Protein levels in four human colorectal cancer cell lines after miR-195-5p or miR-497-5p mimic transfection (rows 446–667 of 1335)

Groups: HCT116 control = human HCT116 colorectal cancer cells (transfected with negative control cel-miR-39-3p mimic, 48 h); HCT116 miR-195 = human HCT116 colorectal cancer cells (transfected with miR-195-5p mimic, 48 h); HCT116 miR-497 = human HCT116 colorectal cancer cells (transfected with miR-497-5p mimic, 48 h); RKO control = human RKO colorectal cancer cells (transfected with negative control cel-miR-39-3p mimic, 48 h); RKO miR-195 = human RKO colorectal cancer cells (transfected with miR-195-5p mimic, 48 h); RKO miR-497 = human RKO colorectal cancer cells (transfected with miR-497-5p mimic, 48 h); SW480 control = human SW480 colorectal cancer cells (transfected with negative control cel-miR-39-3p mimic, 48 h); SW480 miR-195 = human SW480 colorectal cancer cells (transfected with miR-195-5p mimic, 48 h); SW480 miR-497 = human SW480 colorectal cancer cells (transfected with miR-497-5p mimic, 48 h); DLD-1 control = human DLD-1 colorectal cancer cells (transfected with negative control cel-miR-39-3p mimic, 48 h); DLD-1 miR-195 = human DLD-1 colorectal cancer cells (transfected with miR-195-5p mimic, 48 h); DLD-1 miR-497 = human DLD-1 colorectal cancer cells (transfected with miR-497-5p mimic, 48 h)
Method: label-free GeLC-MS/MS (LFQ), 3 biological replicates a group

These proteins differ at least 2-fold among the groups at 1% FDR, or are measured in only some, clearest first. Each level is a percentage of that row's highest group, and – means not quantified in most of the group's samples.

symbol	name	HCT116 control	HCT116 miR-195	HCT116 miR-497	RKO control	RKO miR-195	RKO miR-497	SW480 control	SW480 miR-195	SW480 miR-497	DLD-1 control	DLD-1 miR-195	DLD-1 miR-497
PDHX	Pyruvate dehydrogenase protein X component, mitochondrial	41	65	83	17	43	38	51	84	100	37	49	48
DNAAF5	Dynein axonemal assembly factor 5	50	46	43	53	42	43	91	100	94	–	–	28
OSBP	Oxysterol-binding protein 1	40	48	49	46	53	57	77	77	80	84	100	97
ELP3	Elongator complex protein 3	100	88	99	43	42	40	26	35	34	59	49	57
HADH	Hydroxyacyl-coenzyme A dehydrogenase, mitochondrial	32	39	45	71	72	68	71	72	81	100	96	97
SFXN1	Sideroflexin-1	58	54	59	46	37	38	95	80	81	100	82	79
TXNRD1	Thioredoxin reductase 1, cytoplasmic	50	60	67	54	72	73	41	42	47	97	100	97
MOV10	Helicase MOV-10	76	51	37	82	53	41	38	32	32	100	88	67
AKAP8L	A-kinase anchor protein 8-like	61	66	100	30	25	28	31	24	28	34	43	45
EIF4A3	Eukaryotic initiation factor 4A-III	99	100	99	52	52	51	43	49	47	81	82	74
GANAB	Neutral alpha-glucosidase AB	67	69	68	44	45	44	89	93	89	91	100	93
H1-4/H1-1/H1-6	Histone H1.4	74	56	49	100	83	75	46	35	31	69	54	50
USP5	Ubiquitin carboxyl-terminal hydrolase 5	93	99	100	43	49	50	55	63	62	54	57	60
UBTF	Nucleolar transcription factor 1	85	97	100	47	40	44	35	35	36	40	42	40
YARS1	Tyrosine--tRNA ligase, cytoplasmic	46	44	46	55	65	60	48	51	53	100	96	91
ITGA3	Integrin alpha-3	25	24	27	–	–	–	27	28	32	85	58	100
PARVA	Alpha-parvin	23	41	46	27	33	42	69	100	93	48	51	56
CNN2	Calponin-2	41	46	51	41	45	47	93	95	100	70	86	92
MOGS	Mannosyl-oligosaccharide glucosidase	47	44	43	48	37	39	94	100	95	77	82	76
COASY	Bifunctional coenzyme A synthase	33	32	31	44	48	47	58	67	65	93	100	90
HSPA9	Stress-70 protein, mitochondrial	68	62	66	97	98	100	46	46	47	67	63	63
TBCE	Tubulin-specific chaperone E	95	82	100	27	30	–	35	41	47	54	52	55
NOB1	RNA-binding protein NOB1	100	72	61	56	41	35	49	40	35	70	53	48
UHRF1	E3 ubiquitin-protein ligase UHRF1	100	78	68	70	65	66	63	53	42	42	40	31
ACSL5	Long-chain-fatty-acid--CoA ligase 5	–	–	10	–	–	–	–	–	–	100	93	86
TRMT6	tRNA (adenine(58)-N(1))-methyltransferase non-catalytic subunit TRM6	21	–	28	97	88	100	62	62	66	85	78	84
HPCAL1/HPCA/NCALD	Hippocalcin-like protein 1	46	42	49	60	65	71	93	100	89	30	36	29
CAB39/CAB39L	Calcium-binding protein 39	28	35	36	44	38	37	67	81	79	100	97	97
RO60	RNA-binding protein RO60	73	91	100	68	94	78	36	45	50	55	66	64
RDH11	Retinol dehydrogenase 11	32	44	42	30	28	24	89	88	100	49	55	61
BCAT2	Branched-chain-amino-acid aminotransferase, mitochondrial	34	58	57	74	94	85	35	40	56	90	100	92
PTPA	Serine/threonine-protein phosphatase 2A activator	39	40	36	90	93	100	47	56	51	48	47	43
DDX41	Probable ATP-dependent RNA helicase DDX41	62	61	57	34	35	27	97	100	96	50	50	45
SCP2	Sterol carrier protein 2	37	53	48	72	96	100	40	40	47	81	86	94
NAA15	N-alpha-acetyltransferase 15, NatA auxiliary subunit	100	81	78	93	77	73	73	66	60	46	45	41
SYNJ2BP	Synaptojanin-2-binding protein	14	25	26	17	16	26	94	66	100	32	44	38
EPB41L2/EPB41L3	Band 4.1-like protein 2	66	68	70	80	80	82	46	42	44	89	95	100
IDI1/IDI2	Isopentenyl-diphosphate Delta-isomerase 1	70	71	100	50	49	38	33	23	31	61	58	83
CPT1A	Carnitine O-palmitoyltransferase 1, liver isoform	55	76	83	–	24	41	78	98	100	58	61	56
PTPN1	Tyrosine-protein phosphatase non-receptor type 1	34	37	34	89	100	99	45	52	57	53	54	54
GDI1	Rab GDP dissociation inhibitor alpha	83	90	100	76	86	75	35	38	38	53	59	60
SAMHD1	Deoxynucleoside triphosphate triphosphohydrolase SAMHD1	41	41	44	48	49	52	62	75	75	86	91	100
ARHGAP1	Rho GTPase-activating protein 1	33	35	47	67	82	82	81	93	99	80	82	100
SEC63	Translocation protein SEC63 homolog	36	30	32	–	–	–	51	48	45	100	99	92
WFS1	Wolframin	15	11	19	–	–	–	62	100	87	31	42	37
PSME2	Proteasome activator complex subunit 2	37	54	56	63	68	63	84	83	98	83	81	100
HADHA	Trifunctional enzyme subunit alpha, mitochondrial	57	69	72	85	96	100	79	87	94	45	46	48
SPINT1	Kunitz-type protease inhibitor 1	21	–	–	36	26	29	42	39	34	100	67	66
CAPG	Macrophage-capping protein	70	82	85	86	89	100	54	72	69	33	41	41
PNP	Purine nucleoside phosphorylase	32	30	28	100	68	57	55	50	51	58	47	47
TXNL1	Thioredoxin-like protein 1	83	89	91	81	77	88	38	41	43	96	99	100
PRKACA	cAMP-dependent protein kinase catalytic subunit alpha	84	98	100	34	35	42	68	81	71	54	62	54
COTL1	Coactosin-like protein	33	47	60	42	74	96	100	90	98	23	26	35
MCCC2	Methylcrotonoyl-CoA carboxylase beta chain, mitochondrial	34	50	51	73	91	87	80	92	100	59	67	75
WRNIP1	ATPase WRNIP1	82	81	100	38	33	30	33	39	45	–	–	–
NQO1	NAD(P)H dehydrogenase [quinone] 1	61	89	93	42	41	40	86	84	96	89	88	100
NT5C2	Cytosolic purine 5'-nucleotidase	100	88	92	–	19	–	34	38	37	27	33	31
SORD	Sorbitol dehydrogenase	82	96	100	74	78	88	73	82	86	40	48	44
IQGAP1	Ras GTPase-activating-like protein IQGAP1	100	95	93	50	47	49	78	83	82	81	84	85
NAP1L4	Nucleosome assembly protein 1-like 4	46	46	45	60	56	53	62	58	56	99	100	98
INF2	Inverted formin-2	–	28	20	–	21	17	68	77	81	75	90	100
FXR1	RNA-binding protein FXR1	64	59	59	45	46	46	100	90	87	91	89	85
STAT1	Signal transducer and activator of transcription 1-alpha/beta	93	97	100	86	93	95	–	–	–	–	23	–
CAST	Calpastatin	42	37	45	58	57	58	96	93	91	99	96	100
KIF4A/KIF4B/KIF6	Chromosome-associated kinesin KIF4A	100	66	61	45	35	29	93	86	76	51	39	42
PHF6	PHD finger protein 6	56	78	72	51	59	59	90	100	94	40	37	35
APOL2	Apolipoprotein L2	–	–	–	–	–	–	19	24	28	64	70	100
CACYBP	Calcyclin-binding protein	86	89	85	100	88	79	42	40	40	76	68	74
CLPB	Mitochondrial disaggregase	49	62	51	91	100	97	91	89	89	33	42	44
ATL3	Atlastin-3	29	37	40	62	95	77	74	88	100	22	29	30
PDIA3	Protein disulfide-isomerase A3	49	53	54	88	93	100	50	50	52	59	61	64
HSD17B4	Peroxisomal multifunctional enzyme type 2	87	94	97	72	74	74	49	55	60	90	96	100
FH	Fumarate hydratase, mitochondrial	45	49	47	77	82	77	65	71	72	100	100	93
WNK1	Serine/threonine-protein kinase WNK1	53	65	75	–	30	36	100	95	85	47	41	45
HADHB	Trifunctional enzyme subunit beta, mitochondrial	53	68	69	83	94	100	77	88	93	46	45	49
DIAPH1	Protein diaphanous homolog 1	62	56	43	59	51	47	99	100	90	95	95	88
HSPA5	Endoplasmic reticulum chaperone BiP	59	47	51	90	91	100	54	56	56	66	63	65
ADD1/ADD2	Alpha-adducin	45	49	49	–	–	26	44	50	51	84	87	100
ATP1B3	Sodium/potassium-transporting ATPase subunit beta-3	42	48	45	42	41	44	88	99	100	51	48	49
ESYT1	Extended synaptotagmin-1	38	44	45	79	70	72	100	100	96	65	63	61
ATP6V1B2/ATP6V1B1	V-type proton ATPase subunit B, brain isoform	40	44	43	55	65	67	85	88	100	61	60	59
SMC2	Structural maintenance of chromosomes protein 2	55	50	48	100	87	83	97	93	88	94	83	77
TPM2	Tropomyosin beta chain	100	67	77	38	40	16	–	–	33	16	10	15
SHMT2	Serine hydroxymethyltransferase, mitochondrial	51	53	52	85	100	95	84	89	94	51	50	47
CISD1	CDGSH iron-sulfur domain-containing protein 1	97	91	100	45	64	68	26	28	26	25	26	24
VPS4B	Vacuolar protein sorting-associated protein 4B	58	64	63	72	85	73	38	39	36	93	95	100
PLS3	Plastin-3	78	80	84	41	48	48	59	77	81	84	94	100
FAM50A/FAM50B	Protein FAM50A	37	39	50	55	53	60	89	100	99	70	71	76
LDHA/LDHC	L-lactate dehydrogenase A chain	52	58	60	44	40	40	86	96	100	55	56	58
GDI2	Rab GDP dissociation inhibitor beta	47	50	50	92	100	95	73	80	81	46	46	45
CAND1/CAND2	Cullin-associated NEDD8-dissociated protein 1	55	63	60	99	96	100	45	47	46	66	74	69
EMG1	Ribosomal RNA small subunit methyltransferase NEP1	93	100	76	48	35	27	33	32	31	26	25	25
CTSA	Lysosomal protective protein	37	40	45	38	35	37	92	93	100	58	71	63
MRPS6	Small ribosomal subunit protein bS6m	35	33	38	52	55	56	95	100	93	32	34	30
PRKRA	Interferon-inducible double-stranded RNA-dependent protein kinase activator A	40	47	50	51	42	47	96	92	100	98	90	95
MTPN	Myotrophin	41	37	31	100	70	78	39	34	43	45	42	43
BLVRB	Flavin reductase (NADPH)	36	41	45	43	52	55	39	39	48	89	87	100
UFL1	E3 UFM1-protein ligase 1	29	29	40	62	68	73	39	50	50	86	100	95
RNASEH2B	Ribonuclease H2 subunit B	15	–	–	23	–	18	99	100	63	28	32	22
ENDOD1	Endonuclease domain-containing 1 protein	–	20	–	–	–	–	–	–	–	83	78	100
IPO5	Importin-5	59	52	52	46	44	45	58	51	50	87	100	92
ADH5	Alcohol dehydrogenase class-3	79	95	100	54	57	62	39	44	47	42	45	40
CEBPZ	CCAAT/enhancer-binding protein zeta	51	53	49	46	43	45	97	95	89	100	96	95
PLOD1	Procollagen-lysine,2-oxoglutarate 5-dioxygenase 1	100	95	94	68	60	54	37	45	43	46	54	50
USP14	Ubiquitin carboxyl-terminal hydrolase 14	50	45	41	86	76	73	76	73	72	100	86	77
NQO2	Ribosyldihydronicotinamide dehydrogenase [quinone]	–	–	20	100	73	68	–	19	–	44	39	45
RUVBL1	RuvB-like 1	100	96	100	57	61	60	56	57	59	52	52	49
DLG1/DLG2	Disks large homolog 1	45	49	42	28	22	–	82	96	100	68	65	58
BOLA2	BolA-like protein 2	47	37	41	99	93	100	65	64	62	75	81	73
DDX42	ATP-dependent RNA helicase DDX42	100	97	96	65	63	66	49	49	47	67	70	69
CDK5	Cyclin-dependent kinase 5	40	53	54	58	100	78	55	54	61	28	37	37
PKP2	Plakophilin-2	–	–	26	–	–	–	56	54	54	91	100	98
DSTN	Destrin	52	62	63	56	54	68	90	92	100	31	32	42
SCRN1	Secernin-1	50	40	40	–	–	–	100	94	96	49	47	42
SUGT1	Protein SGT1 homolog	46	44	46	54	48	53	100	100	98	71	68	71
STMN1	Stathmin	100	97	98	51	45	50	43	43	46	56	52	48
SLC16A1	Monocarboxylate transporter 1	38	38	41	37	43	43	52	62	72	77	95	100
DDAH1	N(G),N(G)-dimethylarginine dimethylaminohydrolase 1	36	45	59	66	77	83	30	44	43	87	97	100
PALD1	Paladin	29	24	–	27	24	23	57	100	97	29	30	36
GLOD4	Glyoxalase domain-containing protein 4	57	68	70	40	44	41	98	93	100	57	62	61
NEK9	Serine/threonine-protein kinase Nek9	64	77	75	31	38	46	72	77	83	94	100	100
TIMM44	Mitochondrial import inner membrane translocase subunit TIM44	74	88	100	36	40	43	71	79	78	64	80	68
TNKS1BP1	182 kDa tankyrase-1-binding protein	28	40	32	49	66	61	94	95	100	60	68	64
PGD	6-phosphogluconate dehydrogenase, decarboxylating	85	85	86	91	86	91	50	49	51	100	100	100
AIP	AH receptor-interacting protein	55	55	59	61	61	58	100	100	100	40	47	44
LMAN2	Vesicular integral-membrane protein VIP36	41	48	44	73	74	66	91	94	100	64	70	76
DNAJA2	DnaJ homolog subfamily A member 2	45	37	35	68	72	69	69	72	76	100	80	70
NDUFAF2	NADH dehydrogenase [ubiquinone] 1 alpha subcomplex assembly factor 2	40	41	48	95	96	100	81	69	80	64	65	68
EIF4G2	Eukaryotic translation initiation factor 4 gamma 2	85	81	86	49	49	50	99	100	97	86	92	96
SRPRB	Signal recognition particle receptor subunit beta	57	46	41	100	84	79	68	57	54	69	61	59
GATD3	Glutamine amidotransferase-like class 1 domain-containing protein 3, mitochondrial	68	77	84	28	43	34	78	89	100	32	43	39
CYB5R3	NADH-cytochrome b5 reductase 3	77	89	100	76	76	73	40	38	47	77	72	80
NPC2	NPC intracellular cholesterol transporter 2	15	–	–	–	–	–	45	47	52	66	88	100
TTLL12	Tubulin--tyrosine ligase-like protein 12	60	48	47	48	43	45	63	64	61	100	98	90
PMPCA	Mitochondrial-processing peptidase subunit alpha	57	65	70	78	97	100	47	46	48	52	54	56
BAIAP2	BAR/IMD domain-containing adapter protein 2	100	92	86	26	28	31	27	36	31	50	53	47
TWF2/TLR9	Twinfilin-2	37	43	47	83	91	100	57	58	62	66	72	77
SNX5	Sorting nexin-5	43	36	43	67	76	83	94	92	100	81	96	91
SUCLG2	Succinate--CoA ligase [GDP-forming] subunit beta, mitochondrial	84	90	100	43	45	43	69	74	84	54	58	59
HSP90AB2P	Putative heat shock protein HSP 90-beta 2	100	76	89	77	70	70	43	34	34	76	64	69
TNS3/TNS2/TNS1	Tensin-3	16	–	–	–	–	–	40	48	45	84	95	100
BLVRA	Biliverdin reductase A	47	58	55	55	60	69	81	100	99	38	45	44
HLA-C	HLA class I histocompatibility antigen, C alpha chain	40	42	34	100	87	88	69	63	77	16	18	15
P4HA2	Prolyl 4-hydroxylase subunit alpha-2	55	49	44	36	34	32	83	91	100	58	58	58
PAK1	Serine/threonine-protein kinase PAK 1	61	63	71	75	77	76	35	–	30	84	100	95
NUP214	Nuclear pore complex protein Nup214	22	29	38	84	100	78	38	34	45	51	47	40
ACO1	Cytoplasmic aconitate hydratase	77	85	82	96	97	100	48	50	55	44	47	54
DDX27	Probable ATP-dependent RNA helicase DDX27	58	60	59	45	45	48	90	89	81	97	100	99
SH3GLB2	Endophilin-B2	–	–	24	74	100	92	–	31	–	48	44	52
TMEM43	Transmembrane protein 43	54	42	36	53	45	50	52	53	47	100	91	84
TPM4	Tropomyosin alpha-4 chain	43	42	44	88	85	100	64	64	63	59	66	69
ERP44	Endoplasmic reticulum resident protein 44	42	51	56	91	100	92	65	68	76	75	78	77
CORO1B	Coronin-1B	43	53	50	87	96	100	67	77	77	92	96	94
CARM1	Histone-arginine methyltransferase CARM1	100	73	68	99	91	83	53	50	41	95	79	71
PDP1	[Pyruvate dehydrogenase [acetyl-transferring]]-phosphatase 1, mitochondrial	100	83	66	27	45	34	80	84	62	40	41	29
DARS1	Aspartate--tRNA ligase, cytoplasmic	71	76	81	47	55	52	90	95	100	54	57	54
EDC4	Enhancer of mRNA-decapping protein 4	90	91	100	65	66	73	42	37	40	40	43	46
PAPSS1	Bifunctional 3'-phosphoadenosine 5'-phosphosulfate synthase 1	79	91	100	58	63	58	38	40	41	71	80	83
ACOT9	Acyl-coenzyme A thioesterase 9, mitochondrial	68	83	81	36	40	44	96	100	100	50	56	53
MDC1	Mediator of DNA damage checkpoint protein 1	100	99	90	50	57	59	47	32	25	57	49	42
CCDC124	Coiled-coil domain-containing protein 124	64	70	70	81	83	100	37	37	35	47	55	60
YBX3	Y-box-binding protein 3	98	91	92	46	55	52	91	100	94	45	43	43
MARS2	Methionine--tRNA ligase, mitochondrial	–	15	25	58	83	100	30	26	29	34	26	27
DDX1	ATP-dependent RNA helicase DDX1	49	50	52	68	71	75	71	75	74	88	100	93
IGBP1	Immunoglobulin-binding protein 1	46	47	45	37	38	37	100	94	95	54	51	52
TMBIM6	Bax inhibitor 1	40	51	43	80	100	99	–	–	27	66	90	81
STOML2	Stomatin-like protein 2, mitochondrial	60	62	68	76	79	84	98	96	100	50	51	50
SIPA1L1	Signal-induced proliferation-associated 1-like protein 1	16	47	33	100	75	89	74	64	58	96	81	84
H1-2	Histone H1.2	86	51	39	100	65	65	51	37	27	71	54	47
IPO4	Importin-4	64	50	45	100	92	86	88	81	77	55	47	40
AHCY	Adenosylhomocysteinase	64	64	61	49	50	48	96	100	100	64	63	61
ALDH1A3	Retinaldehyde dehydrogenase 3	–	–	18	–	–	23	58	100	63	–	22	10
TOMM70	Mitochondrial import receptor subunit TOM70	93	99	100	88	94	98	47	48	48	80	81	81
ECPAS	Proteasome adapter and scaffold protein ECM29	61	56	57	100	97	91	46	50	43	53	59	57
CCNB1	G2/mitotic-specific cyclin-B1	100	27	27	39	24	27	52	43	33	42	26	25
HM13	Signal peptide peptidase	42	44	45	87	90	100	80	83	88	95	99	99
GTPBP1	GTP-binding protein 1	32	20	28	33	44	42	100	86	94	26	32	–
HOOK1	Protein Hook homolog 1	–	–	–	–	–	–	37	49	46	88	100	98
HARS1	Histidine--tRNA ligase, cytoplasmic	78	67	71	83	80	73	90	91	100	51	45	43
SRI	Sorcin	61	68	62	67	61	67	94	87	100	38	43	46
TPX2	Targeting protein for Xklp2	100	23	25	84	31	44	83	68	53	76	36	29
JMJD6	Bifunctional arginine demethylase and lysyl-hydroxylase JMJD6	100	100	97	45	45	43	32	40	31	30	34	33
ASMTL	Probable bifunctional dTTP/UTP pyrophosphatase/methyltransferase protein	72	87	100	37	39	47	–	28	–	39	47	46
PNPO	Pyridoxine-5'-phosphate oxidase	59	60	84	30	36	35	54	46	50	59	84	100
NUP85	Nuclear pore complex protein Nup85	100	70	69	46	40	44	50	60	55	40	34	33
TK1	Thymidine kinase, cytosolic	48	20	–	–	–	–	45	–	37	100	67	43
MRRF	Ribosome-recycling factor, mitochondrial	71	63	43	100	83	81	87	81	64	39	33	29
CD2AP	CD2-associated protein	46	48	44	51	51	53	48	48	47	92	94	100
PALS2	Protein PALS2	49	43	48	48	67	54	76	100	99	26	33	41
ATP6V1H	V-type proton ATPase subunit H	37	42	40	53	65	57	83	94	100	75	84	75
EIF1AX	Eukaryotic translation initiation factor 1A, X-chromosomal	51	49	43	81	73	80	100	100	95	79	79	86
NSF	Vesicle-fusing ATPase	100	98	84	56	59	51	45	46	49	68	74	73
CPNE1	Copine-1	51	47	49	96	89	82	97	90	85	100	96	99
SURF6	Surfeit locus protein 6	31	43	51	94	96	100	55	55	48	50	48	56
MAT2B	Methionine adenosyltransferase 2 subunit beta	81	100	93	96	95	96	79	89	89	48	53	53
ARPC5L	Actin-related protein 2/3 complex subunit 5-like protein	45	39	35	100	83	96	72	66	65	66	62	63
REEP5	Receptor expression-enhancing protein 5	40	43	47	47	51	54	84	100	95	68	79	81
FAM120A/FAM120A2P	Constitutive coactivator of PPAR-gamma-like protein 1	67	76	72	83	92	100	47	45	48	77	81	86
CLPP	ATP-dependent Clp protease proteolytic subunit, mitochondrial	47	53	47	64	65	64	38	35	35	89	91	100
ETFB	Electron transfer flavoprotein subunit beta	61	75	76	45	52	49	70	75	81	96	89	100
KIFBP	KIF-binding protein	100	97	94	44	46	48	28	35	34	56	60	64
QARS1	Glutamine--tRNA ligase	75	73	69	63	64	67	45	52	51	92	98	100
ATL2/ATL1	Atlastin-2	44	38	36	61	37	48	100	83	79	98	70	83
LTV1	Protein LTV1 homolog	100	87	81	41	41	47	42	34	39	47	47	45
METAP1	Methionine aminopeptidase 1	77	100	96	68	91	81	35	40	36	59	69	59
MYH10	Myosin-10	96	87	100	–	–	–	51	40	48	45	42	47
ALDH3A2/ALDH3B1	Aldehyde dehydrogenase family 3 member A2	54	78	65	37	32	36	49	44	58	100	89	80
EPS8L2	Epidermal growth factor receptor kinase substrate 8-like protein 2	–	–	–	–	–	–	37	39	41	92	99	100
LGALS3BP	Galectin-3-binding protein	49	49	60	–	–	–	76	86	100	31	32	29
FEN1	Flap endonuclease 1	100	85	85	66	55	49	96	100	94	74	67	60
IARS1	Isoleucine--tRNA ligase, cytoplasmic	85	84	83	97	100	100	50	50	52	80	84	81
HMOX2	Heme oxygenase 2	54	46	45	70	62	64	76	71	76	95	95	100
HTATSF1	17S U2 SnRNP complex component HTATSF1	83	100	97	35	32	42	34	34	36	34	30	38
ABCF1	ATP-binding cassette sub-family F member 1	68	45	40	47	39	38	71	57	53	100	80	72
UBE2S	Ubiquitin-conjugating enzyme E2 S	100	41	34	50	–	–	53	34	–	37	–	23
BCAR1	Breast cancer anti-estrogen resistance protein 1	–	–	–	13	–	–	31	–	32	78	74	100
EIF4B	Eukaryotic translation initiation factor 4B	89	71	74	50	45	52	100	89	85	74	61	60
DNMT1	DNA (cytosine-5)-methyltransferase 1	100	67	58	84	61	60	63	51	45	62	46	42
NCAPD2/FKBP4	Condensin complex subunit 1	75	47	42	76	59	57	100	93	78	93	78	55
PRDX2	Peroxiredoxin-2	48	61	63	73	79	74	53	55	62	84	90	100
DDX24	ATP-dependent RNA helicase DDX24	100	92	88	52	47	50	88	88	77	69	74	69
PTGR1	Prostaglandin reductase 1	24	19	26	80	100	66	–	21	16	–	–	–